## Small polar metabolites at four sites along the dog gastrointestinal tract

Samples were taken from the duodenum, ileum, colon and rectum of dogs euthanized for unrelated reasons, and profiled for primary metabolites by hydrophilic-interaction LC-MS in positive mode. The description does not say whether the material was gut wall or luminal contents. The small intestine absorbs most dietary amino acids and nutrients, while the colon and rectum hold a dense bacterial community that ferments what reaches them.

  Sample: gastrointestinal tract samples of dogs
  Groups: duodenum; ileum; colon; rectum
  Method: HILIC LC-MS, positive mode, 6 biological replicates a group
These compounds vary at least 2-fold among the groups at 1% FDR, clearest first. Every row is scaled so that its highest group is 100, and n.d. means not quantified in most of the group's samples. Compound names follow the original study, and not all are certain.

Serine: duodenum = 100, ileum = 19, colon = 2, rectum = 2; Histidine: duodenum = 83, ileum = 100, colon = 3, rectum = 2; Homoserine: duodenum = 100, ileum = 40, colon = 4, rectum = 3; PE 38:4: duodenum = 100, ileum = 4, colon = 3, rectum = 5; CAR 4:0: duodenum = 100, ileum = 85, colon = 10, rectum = 3; Cytidine: duodenum = 100, ileum = 4, colon = 3, rectum = 3; Dihydrosphingosine: duodenum = 2, ileum = 33, colon = 100, rectum = 34; Dimethylarginine: duodenum = 100, ileum = 77, colon = 10, rectum = 9; Glutamic acid: duodenum = 100, ileum = 87, colon = 15, rectum = 10; Tyrosine: duodenum = 100, ileum = 76, colon = 17, rectum = 11; Carnitine: duodenum = 100, ileum = 21, colon = 12, rectum = 7; Tryptophan: duodenum = 100, ileum = 68, colon = 13, rectum = 11; Adenosine: duodenum = 100, ileum = 14, colon = 86, rectum = 68; CAR 2:0: duodenum = 91, ileum = 100, colon = 30, rectum = 10; Choline: duodenum = 100, ileum = 89, colon = 18, rectum = 33; CAR 16:2: duodenum = 30, ileum = 100, colon = 68, rectum = 21; Isoleucine: duodenum = 100, ileum = 96, colon = 36, rectum = 38.

Free amino acids such as serine, glutamic acid, tyrosine, tryptophan and isoleucine, along with carnitine and cytidine, are highest in the duodenum and fall steeply by the colon and rectum. This fits uptake in the small intestine and consumption by gut bacteria further down. Histidine and acetylcarnitine (CAR 2:0) instead peak in the ileum, dihydrosphingosine peaks in the colon, and the dogs' diets and health are not described.